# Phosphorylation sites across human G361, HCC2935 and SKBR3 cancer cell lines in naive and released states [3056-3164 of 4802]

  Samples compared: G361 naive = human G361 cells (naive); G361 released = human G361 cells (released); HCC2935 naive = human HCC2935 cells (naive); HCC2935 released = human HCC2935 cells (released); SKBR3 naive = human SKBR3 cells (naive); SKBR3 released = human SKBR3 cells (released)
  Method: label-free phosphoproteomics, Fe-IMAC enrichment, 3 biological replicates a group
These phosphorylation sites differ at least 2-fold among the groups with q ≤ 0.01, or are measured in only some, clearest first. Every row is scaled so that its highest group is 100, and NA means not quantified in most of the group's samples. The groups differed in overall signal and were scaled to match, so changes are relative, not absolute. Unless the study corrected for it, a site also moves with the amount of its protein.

  PPFIA3 S508 – Liprin-alpha-3 [O75145]: G361 naive = 39, G361 released = NA, HCC2935 naive = NA, HCC2935 released = NA, SKBR3 naive = 94, SKBR3 released = 100
  RIC1 S1017 – Guanine nucleotide exchange factor subunit RIC1 [Q4ADV7]: G361 naive = 100, G361 released = 81, HCC2935 naive = 30, HCC2935 released = NA, SKBR3 naive = 38, SKBR3 released = NA
  NF1 S864 – Neurofibromin [P21359]: G361 naive = 100, G361 released = NA, HCC2935 naive = NA, HCC2935 released = 54, SKBR3 naive = 25, SKBR3 released = NA
  FLNA S2180 – Filamin-A [P21333]: G361 naive = NA, G361 released = 29, HCC2935 naive = 100, HCC2935 released = 86, SKBR3 naive = NA, SKBR3 released = NA
  RSL1D1 T358 – Ribosomal L1 domain-containing protein 1 [O76021]: G361 naive = 32, G361 released = 32, HCC2935 naive = 43, HCC2935 released = 50, SKBR3 naive = 100, SKBR3 released = NA
  PRRC2B S1470 – Protein PRRC2B [Q5JSZ5]: G361 naive = 34, G361 released = 36, HCC2935 naive = 100, HCC2935 released = 77, SKBR3 naive = 30, SKBR3 released = NA
  HIVEP1 S2599 – Zinc finger protein 40 [P15822]: G361 naive = 39, G361 released = 34, HCC2935 naive = 92, HCC2935 released = 92, SKBR3 naive = 85, SKBR3 released = 100
  PYGO2 S40 – Pygopus homolog 2 [Q9BRQ0]: G361 naive = 26, G361 released = 34, HCC2935 naive = 45, HCC2935 released = 45, SKBR3 naive = 76, SKBR3 released = 100
  CHD4 S1570 – Chromodomain-helicase-DNA-binding protein 4 [Q14839]: G361 naive = 100, G361 released = 68, HCC2935 naive = 33, HCC2935 released = 39, SKBR3 naive = 49, SKBR3 released = 52
  DTX3L S221 – E3 ubiquitin-protein ligase DTX3L [Q8TDB6]: G361 naive = NA, G361 released = 34, HCC2935 naive = 100, HCC2935 released = 93, SKBR3 naive = NA, SKBR3 released = NA
  HAT1 S361 – Histone acetyltransferase type B catalytic subunit [O14929]: G361 naive = 56, G361 released = 58, HCC2935 naive = 31, HCC2935 released = 47, SKBR3 naive = 60, SKBR3 released = 100
  IRF2BP1 S453 – Interferon regulatory factor 2-binding protein 1 [Q8IU81]: G361 naive = 37, G361 released = 35, HCC2935 naive = 100, HCC2935 released = 83, SKBR3 naive = 48, SKBR3 released = 48
  TDRD7 S859 – Tudor domain-containing protein 7 [Q8NHU6]: G361 naive = 97, G361 released = 100, HCC2935 naive = 46, HCC2935 released = 40, SKBR3 naive = NA, SKBR3 released = NA
  SEC16A S1964 – Protein transport protein Sec16A [O15027]: G361 naive = 66, G361 released = 56, HCC2935 naive = 29, HCC2935 released = 38, SKBR3 naive = 100, SKBR3 released = 54
  KIF23 S902 – Kinesin-like protein KIF23 [Q02241]: G361 naive = 41, G361 released = 27, HCC2935 naive = 100, HCC2935 released = 53, SKBR3 naive = 56, SKBR3 released = 82
  NHSL3 S447 – NHS-like protein 3 [Q9P206]: G361 naive = 23, G361 released = NA, HCC2935 naive = 39, HCC2935 released = 52, SKBR3 naive = 97, SKBR3 released = 100
  AXIN2 S70 – Axin-2 [Q9Y2T1]: G361 naive = NA, G361 released = 33, HCC2935 naive = 86, HCC2935 released = 100, SKBR3 naive = 40, SKBR3 released = NA
  FOXJ3 S223 – Forkhead box protein J3 [Q9UPW0]: G361 naive = 100, G361 released = 90, HCC2935 naive = 40, HCC2935 released = NA, SKBR3 naive = 44, SKBR3 released = 59
  USP1 S327 – Ubiquitin carboxyl-terminal hydrolase 1 [O94782]: G361 naive = 31, G361 released = 35, HCC2935 naive = NA, HCC2935 released = NA, SKBR3 naive = 64, SKBR3 released = 100
  REPIN1 S27 – DNA-binding protein REPIN1 [Q9BWE0]: G361 naive = 31, G361 released = 29, HCC2935 naive = 48, HCC2935 released = NA, SKBR3 naive = 100, SKBR3 released = 84
  TEX264 S244 – Testis-expressed protein 264 [Q9Y6I9]: G361 naive = 41, G361 released = 44, HCC2935 naive = NA, HCC2935 released = NA, SKBR3 naive = 99, SKBR3 released = 100
  CHAMP1 S675 – Chromosome alignment-maintaining phosphoprotein 1 [Q96JM3]: G361 naive = 37, G361 released = NA, HCC2935 naive = 45, HCC2935 released = NA, SKBR3 naive = 91, SKBR3 released = 100
  SRCIN1 S165 – SRC kinase signaling inhibitor 1 [Q9C0H9]: G361 naive = 100, G361 released = 71, HCC2935 naive = 74, HCC2935 released = 67, SKBR3 naive = 45, SKBR3 released = 34
  SIPA1L1 S161 – Signal-induced proliferation-associated 1-like protein 1 [O43166]: G361 naive = NA, G361 released = 24, HCC2935 naive = 100, HCC2935 released = 80, SKBR3 naive = 32, SKBR3 released = 36
  IWS1 S196 and/or S198 – Protein IWS1 homolog [Q96ST2]: G361 naive = 77, G361 released = 100, HCC2935 naive = 45, HCC2935 released = 33, SKBR3 naive = 46, SKBR3 released = 40
  LLGL2 S965 – LLGL scribble cell polarity complex component 2 [Q6P1M3]: G361 naive = NA, G361 released = NA, HCC2935 naive = 46, HCC2935 released = 23, SKBR3 naive = NA, SKBR3 released = 100
  EPS8 S659 – Epidermal growth factor receptor kinase substrate 8 [Q12929]: G361 naive = 58, G361 released = 100, HCC2935 naive = 32, HCC2935 released = 28, SKBR3 naive = NA, SKBR3 released = NA
  SART3 S8 – Spliceosome associated factor 3, U4/U6 recycling protein [Q15020]: G361 naive = 36, G361 released = 100, HCC2935 naive = 48, HCC2935 released = NA, SKBR3 naive = NA, SKBR3 released = 39
  MAP1B S2209 – Microtubule-associated protein 1B [P46821]: G361 naive = 21, G361 released = 25, HCC2935 naive = 87, HCC2935 released = 100, SKBR3 naive = NA, SKBR3 released = NA
  USP47 S832 – Ubiquitin carboxyl-terminal hydrolase 47 [Q96K76]: G361 naive = NA, G361 released = 32, HCC2935 naive = 100, HCC2935 released = 86, SKBR3 naive = 27, SKBR3 released = 35
  SRRM2 T383 – Serine/arginine repetitive matrix protein 2 [Q9UQ35]: G361 naive = NA, G361 released = 100, HCC2935 naive = NA, HCC2935 released = 22, SKBR3 naive = 57, SKBR3 released = NA
  MYO18A S160 – Unconventional myosin-XVIIIa [Q92614]: G361 naive = 52, G361 released = 39, HCC2935 naive = 33, HCC2935 released = NA, SKBR3 naive = 100, SKBR3 released = 99
  KMT2D S2274 – Histone-lysine N-methyltransferase 2D [O14686]: G361 naive = 100, G361 released = 92, HCC2935 naive = NA, HCC2935 released = 36, SKBR3 naive = 100, SKBR3 released = 80
  AKAP11 S1242 – A-kinase anchor protein 11 [Q9UKA4]: G361 naive = 88, G361 released = 100, HCC2935 naive = 51, HCC2935 released = NA, SKBR3 naive = 35, SKBR3 released = 36
  LPIN2 S243 – Phosphatidate phosphatase LPIN2 [Q92539]: G361 naive = 90, G361 released = 90, HCC2935 naive = 87, HCC2935 released = 100, SKBR3 naive = 47, SKBR3 released = 41
  PACRGL S47 – PACRG-like protein [Q8N7B6]: G361 naive = 83, G361 released = 100, HCC2935 naive = 43, HCC2935 released = 39, SKBR3 naive = 59, SKBR3 released = NA
  PPFIBP1 S794 – Liprin-beta-1 [Q86W92]: G361 naive = 36, G361 released = 33, HCC2935 naive = NA, HCC2935 released = NA, SKBR3 naive = 58, SKBR3 released = 100
  NME2P1/NME2 S105 – Putative nucleoside diphosphate kinase [O60361]: G361 naive = 63, G361 released = 50, HCC2935 naive = 95, HCC2935 released = 95, SKBR3 naive = 35, SKBR3 released = 100
  RB1 T821 – Retinoblastoma-associated protein [P06400]: G361 naive = 31, G361 released = 44, HCC2935 naive = 100, HCC2935 released = 74, SKBR3 naive = 66, SKBR3 released = 80
  ARID1A S1751 – AT-rich interactive domain-containing protein 1A [O14497]: G361 naive = 99, G361 released = 83, HCC2935 naive = 49, HCC2935 released = 47, SKBR3 naive = 86, SKBR3 released = 100
  AKT2 S34 – RAC-beta serine/threonine-protein kinase [P31751]: G361 naive = 31, G361 released = 35, HCC2935 naive = 63, HCC2935 released = 100, SKBR3 naive = 98, SKBR3 released = 54
  BAIAP2L2 S465 – BAR/IMD domain-containing adapter protein 2-like 2 [Q6UXY1]: G361 naive = 100, G361 released = 67, HCC2935 naive = NA, HCC2935 released = NA, SKBR3 naive = NA, SKBR3 released = 29
  PRPF40B S832 – Pre-mRNA-processing factor 40 homolog B [Q6NWY9]: G361 naive = NA, G361 released = 88, HCC2935 naive = 43, HCC2935 released = 27, SKBR3 naive = NA, SKBR3 released = 100
  SACS S1779 – Sacsin [Q9NZJ4]: G361 naive = NA, G361 released = 100, HCC2935 naive = NA, HCC2935 released = NA, SKBR3 naive = 27, SKBR3 released = NA
  RANBP2 S2668 – E3 SUMO-protein ligase RanBP2 [P49792]: G361 naive = 100, G361 released = 71, HCC2935 naive = NA, HCC2935 released = NA, SKBR3 naive = 24, SKBR3 released = NA
  PRRC2C S1013 – Protein PRRC2C [Q9Y520]: G361 naive = 30, G361 released = 32, HCC2935 naive = 83, HCC2935 released = NA, SKBR3 naive = 77, SKBR3 released = 100
  GLCCI1 S223 – Glucocorticoid-induced transcript 1 protein [Q86VQ1]: G361 naive = 84, G361 released = 67, HCC2935 naive = 46, HCC2935 released = 57, SKBR3 naive = 93, SKBR3 released = 100
  ANKRD2 S99 – Ankyrin repeat domain-containing protein 2 [Q9GZV1]: G361 naive = NA, G361 released = NA, HCC2935 naive = 27, HCC2935 released = NA, SKBR3 naive = 100, SKBR3 released = 74
  PBK S59 – Lymphokine-activated killer T-cell-originated protein kinase [Q96KB5]: G361 naive = 63, G361 released = 63, HCC2935 naive = NA, HCC2935 released = 34, SKBR3 naive = 100, SKBR3 released = 77
  MED1 T1051 – Mediator of RNA polymerase II transcription subunit 1 [Q15648]: G361 naive = 95, G361 released = 97, HCC2935 naive = 48, HCC2935 released = 48, SKBR3 naive = 79, SKBR3 released = 100
  APC S2835 – Adenomatous polyposis coli protein [P25054]: G361 naive = 41, G361 released = 31, HCC2935 naive = NA, HCC2935 released = NA, SKBR3 naive = 100, SKBR3 released = NA
  PHF2 S625 – Lysine-specific demethylase PHF2 [O75151]: G361 naive = 26, G361 released = 41, HCC2935 naive = 100, HCC2935 released = 51, SKBR3 naive = 85, SKBR3 released = 53
  PHYHIPL S25 – Phytanoyl-CoA hydroxylase-interacting protein-like [Q96FC7]: G361 naive = NA, G361 released = NA, HCC2935 naive = 29, HCC2935 released = NA, SKBR3 naive = 50, SKBR3 released = 100
  SRRM2 S1318 – Serine/arginine repetitive matrix protein 2 [Q9UQ35]: G361 naive = 92, G361 released = 97, HCC2935 naive = 100, HCC2935 released = 66, SKBR3 naive = 31, SKBR3 released = 41
  LPIN1 S252 – Phosphatidate phosphatase LPIN1 [Q14693]: G361 naive = NA, G361 released = 100, HCC2935 naive = 85, HCC2935 released = NA, SKBR3 naive = 22, SKBR3 released = NA
  PRRC2B S388 – Protein PRRC2B [Q5JSZ5]: G361 naive = 70, G361 released = 45, HCC2935 naive = 98, HCC2935 released = 100, SKBR3 naive = 40, SKBR3 released = 47
  RCAN3/RCAN1 S148 and/or S152 – Calcipressin-3 [Q9UKA8]: G361 naive = 61, G361 released = 38, HCC2935 naive = 25, HCC2935 released = NA, SKBR3 naive = 47, SKBR3 released = 100
  CDC42EP4 S18 – Cdc42 effector protein 4 [Q9H3Q1]: G361 naive = 41, G361 released = 32, HCC2935 naive = 44, HCC2935 released = 56, SKBR3 naive = 100, SKBR3 released = 94
  FOXK1 S257 – Forkhead box protein K1 [P85037]: G361 naive = 100, G361 released = 86, HCC2935 naive = 43, HCC2935 released = 28, SKBR3 naive = 59, SKBR3 released = 72
  GTF3C1 S1653 – General transcription factor 3C polypeptide 1 [Q12789]: G361 naive = 100, G361 released = 82, HCC2935 naive = 95, HCC2935 released = 65, SKBR3 naive = 39, SKBR3 released = 36
  OXR1 S201 – Oxidation resistance protein 1 [Q8N573]: G361 naive = NA, G361 released = 100, HCC2935 naive = NA, HCC2935 released = 85, SKBR3 naive = 31, SKBR3 released = 38
  GMIP S234 – GEM-interacting protein [Q9P107]: G361 naive = 100, G361 released = 100, HCC2935 naive = NA, HCC2935 released = NA, SKBR3 naive = NA, SKBR3 released = 37
  NAA30 S55 – N-alpha-acetyltransferase 30 [Q147X3]: G361 naive = 36, G361 released = 27, HCC2935 naive = 80, HCC2935 released = 100, SKBR3 naive = 31, SKBR3 released = 34
  TUBA1B/TUBA1A/TUBA3D/… T334 – Tubulin alpha-1B chain [P68363]: G361 naive = 100, G361 released = 65, HCC2935 naive = 49, HCC2935 released = 53, SKBR3 naive = 24, SKBR3 released = 44
  USP6NL S396 – USP6 N-terminal-like protein [Q92738]: G361 naive = 53, G361 released = 26, HCC2935 naive = 69, HCC2935 released = 100, SKBR3 naive = 99, SKBR3 released = 90
  ANKRD17 S1709 – Ankyrin repeat domain-containing protein 17 [O75179]: G361 naive = 100, G361 released = 95, HCC2935 naive = 47, HCC2935 released = 54, SKBR3 naive = 80, SKBR3 released = 72
  RTKN S106 – Rhotekin [Q9BST9]: G361 naive = 28, G361 released = NA, HCC2935 naive = 37, HCC2935 released = 54, SKBR3 naive = 100, SKBR3 released = 96
  SYNPO T783 – Synaptopodin [Q8N3V7]: G361 naive = NA, G361 released = NA, HCC2935 naive = NA, HCC2935 released = 100, SKBR3 naive = 32, SKBR3 released = 43
  CTTNBP2NL S523 – CTTNBP2 N-terminal-like protein [Q9P2B4]: G361 naive = 47, G361 released = 47, HCC2935 naive = 100, HCC2935 released = 62, SKBR3 naive = 27, SKBR3 released = 28
  SH3PXD2A S547 – SH3 and PX domain-containing protein 2A [Q5TCZ1]: G361 naive = NA, G361 released = 100, HCC2935 naive = 41, HCC2935 released = 25, SKBR3 naive = NA, SKBR3 released = NA
  HEATR5B S1737 – HEAT repeat-containing protein 5B [Q9P2D3]: G361 naive = 86, G361 released = 75, HCC2935 naive = 93, HCC2935 released = 100, SKBR3 naive = 52, SKBR3 released = 45
  PDLIM4 S112 – PDZ and LIM domain protein 4 [P50479]: G361 naive = NA, G361 released = NA, HCC2935 naive = 49, HCC2935 released = 100, SKBR3 naive = NA, SKBR3 released = NA
  PHLDB2 S415 – Pleckstrin homology-like domain family B member 2 [Q86SQ0]: G361 naive = 25, G361 released = 22, HCC2935 naive = 69, HCC2935 released = 100, SKBR3 naive = NA, SKBR3 released = NA
  RAD18 S99 – E3 ubiquitin-protein ligase RAD18 [Q9NS91]: G361 naive = 57, G361 released = 74, HCC2935 naive = 26, HCC2935 released = NA, SKBR3 naive = 87, SKBR3 released = 100
  SLC44A2 T14 – Choline transporter-like protein 2 [Q8IWA5]: G361 naive = NA, G361 released = NA, HCC2935 naive = 63, HCC2935 released = 44, SKBR3 naive = 67, SKBR3 released = 100
  FAM111A S26 – Serine protease FAM111A [Q96PZ2]: G361 naive = 27, G361 released = NA, HCC2935 naive = 100, HCC2935 released = 65, SKBR3 naive = 76, SKBR3 released = NA
  TBC1D1 S237 – TBC1 domain family member 1 [Q86TI0]: G361 naive = 70, G361 released = 74, HCC2935 naive = 34, HCC2935 released = 51, SKBR3 naive = 100, SKBR3 released = 91
  RNASEH1 S76 – Ribonuclease H1 [O60930]: G361 naive = 100, G361 released = 93, HCC2935 naive = 37, HCC2935 released = 34, SKBR3 naive = 32, SKBR3 released = 29
  BAZ1B S1468 – Tyrosine-protein kinase BAZ1B [Q9UIG0]: G361 naive = 100, G361 released = 85, HCC2935 naive = 54, HCC2935 released = 51, SKBR3 naive = 46, SKBR3 released = 62
  DGKH/DGKD S56 – Diacylglycerol kinase eta [Q86XP1]: G361 naive = 34, G361 released = NA, HCC2935 naive = 40, HCC2935 released = 56, SKBR3 naive = 92, SKBR3 released = 100
  SETD5 S865 – Histone-lysine N-methyltransferase SETD5 [Q9C0A6]: G361 naive = 100, G361 released = 79, HCC2935 naive = 33, HCC2935 released = 41, SKBR3 naive = 38, SKBR3 released = 55
  IFI16 S106 – Gamma-interferon-inducible protein 16 [Q16666]: G361 naive = 94, G361 released = 100, HCC2935 naive = 31, HCC2935 released = 19, SKBR3 naive = NA, SKBR3 released = NA
  MAP3K11 S524 – Mitogen-activated protein kinase kinase kinase 11 [Q16584]: G361 naive = 91, G361 released = 100, HCC2935 naive = 57, HCC2935 released = 57, SKBR3 naive = 42, SKBR3 released = 51
  PTPN13 S908 – Tyrosine-protein phosphatase non-receptor type 13 [Q12923]: G361 naive = 100, G361 released = 91, HCC2935 naive = 29, HCC2935 released = 56, SKBR3 naive = 59, SKBR3 released = 42
  LMNA S628 – Prelamin-A/C [P02545]: G361 naive = 100, G361 released = 85, HCC2935 naive = NA, HCC2935 released = NA, SKBR3 naive = 27, SKBR3 released = NA
  PLEKHG3 S631 – Pleckstrin homology domain-containing family G member 3 [A1L390]: G361 naive = 42, G361 released = 36, HCC2935 naive = 97, HCC2935 released = 64, SKBR3 naive = 92, SKBR3 released = 100
  SH3BP1/BARGIN S550 – SH3 domain-binding protein 1 [Q9Y3L3]: G361 naive = 73, G361 released = 91, HCC2935 naive = 100, HCC2935 released = 92, SKBR3 naive = 57, SKBR3 released = 38
  AKAP11 S433 – A-kinase anchor protein 11 [Q9UKA4]: G361 naive = NA, G361 released = 100, HCC2935 naive = NA, HCC2935 released = 49, SKBR3 naive = 27, SKBR3 released = 42
  STIM1 S519 – Stromal interaction molecule 1 [Q13586]: G361 naive = 41, G361 released = 38, HCC2935 naive = 100, HCC2935 released = 91, SKBR3 naive = 32, SKBR3 released = 45
  VAPB S206 – Vesicle-associated membrane protein-associated protein B/C [O95292]: G361 naive = NA, G361 released = NA, HCC2935 naive = NA, HCC2935 released = 35, SKBR3 naive = 92, SKBR3 released = 100
  RAPGEF6 S1094 – Rap guanine nucleotide exchange factor 6 [Q8TEU7]: G361 naive = 100, G361 released = 97, HCC2935 naive = 72, HCC2935 released = 83, SKBR3 naive = 47, SKBR3 released = 44
  TCF20 S1335 – Transcription factor 20 [Q9UGU0]: G361 naive = 42, G361 released = 38, HCC2935 naive = 100, HCC2935 released = 90, SKBR3 naive = 69, SKBR3 released = 96
  RPTOR S877 – Regulatory-associated protein of mTOR [Q8N122]: G361 naive = 56, G361 released = 39, HCC2935 naive = 53, HCC2935 released = 53, SKBR3 naive = 99, SKBR3 released = 100
  NUP214 T437 – Nuclear pore complex protein Nup214 [P35658]: G361 naive = 84, G361 released = 100, HCC2935 naive = 42, HCC2935 released = 52, SKBR3 naive = 55, SKBR3 released = 45
  AFAP1 S668 – Actin filament-associated protein 1 [Q8N556]: G361 naive = NA, G361 released = NA, HCC2935 naive = 68, HCC2935 released = 100, SKBR3 naive = 37, SKBR3 released = NA
  LARP1 T526 – La-related protein 1 [Q6PKG0]: G361 naive = 58, G361 released = 79, HCC2935 naive = 34, HCC2935 released = 35, SKBR3 naive = 100, SKBR3 released = 91
  SASH1 S721 – SAM and SH3 domain-containing protein 1 [O94885]: G361 naive = 90, G361 released = 69, HCC2935 naive = 45, HCC2935 released = 53, SKBR3 naive = 100, SKBR3 released = 90
  RASA4/RASA4B S760 – Ras GTPase-activating protein 4 [O43374]: G361 naive = 26, G361 released = NA, HCC2935 naive = NA, HCC2935 released = 100, SKBR3 naive = NA, SKBR3 released = NA
  GRB7 S368 – Growth factor receptor-bound protein 7 [Q14451]: G361 naive = NA, G361 released = NA, HCC2935 naive = NA, HCC2935 released = 23, SKBR3 naive = 100, SKBR3 released = 54
  PACS1 T504 – Phosphofurin acidic cluster sorting protein 1 [Q6VY07]: G361 naive = 90, G361 released = 100, HCC2935 naive = 58, HCC2935 released = 57, SKBR3 naive = 49, SKBR3 released = 33
  SRGAP1 S835 – SLIT-ROBO Rho GTPase-activating protein 1 [Q7Z6B7]: G361 naive = NA, G361 released = 27, HCC2935 naive = NA, HCC2935 released = 42, SKBR3 naive = 100, SKBR3 released = 69
  AKAP13 S2345 – A-kinase anchor protein 13 [Q12802]: G361 naive = 46, G361 released = 28, HCC2935 naive = 81, HCC2935 released = 100, SKBR3 naive = 32, SKBR3 released = 36
  DLG1 S575 – Disks large homolog 1 [Q12959]: G361 naive = 48, G361 released = 34, HCC2935 naive = 77, HCC2935 released = 100, SKBR3 naive = NA, SKBR3 released = NA
  DENND4C S996 – DENN domain-containing protein 4C [Q5VZ89]: G361 naive = 28, G361 released = 37, HCC2935 naive = 74, HCC2935 released = 73, SKBR3 naive = 100, SKBR3 released = 96
  ZNF280B S114 – Zinc finger protein 280B [Q86YH2]: G361 naive = NA, G361 released = 100, HCC2935 naive = 25, HCC2935 released = 31, SKBR3 naive = NA, SKBR3 released = NA
  ZNF704 S102 – Zinc finger protein 704 [Q6ZNC4]: G361 naive = 36, G361 released = 38, HCC2935 naive = NA, HCC2935 released = NA, SKBR3 naive = 100, SKBR3 released = 95
  RPL28 S115 – Large ribosomal subunit protein eL28 [P46779]: G361 naive = 80, G361 released = 60, HCC2935 naive = 35, HCC2935 released = NA, SKBR3 naive = 86, SKBR3 released = 100
  NCKAP5L S477 – Nck-associated protein 5-like [Q9HCH0]: G361 naive = 100, G361 released = 48, HCC2935 naive = NA, HCC2935 released = NA, SKBR3 naive = 31, SKBR3 released = NA
  CAVIN1 S167 – Caveolae-associated protein 1 [Q6NZI2]: G361 naive = 44, G361 released = 42, HCC2935 naive = 60, HCC2935 released = 100, SKBR3 naive = NA, SKBR3 released = NA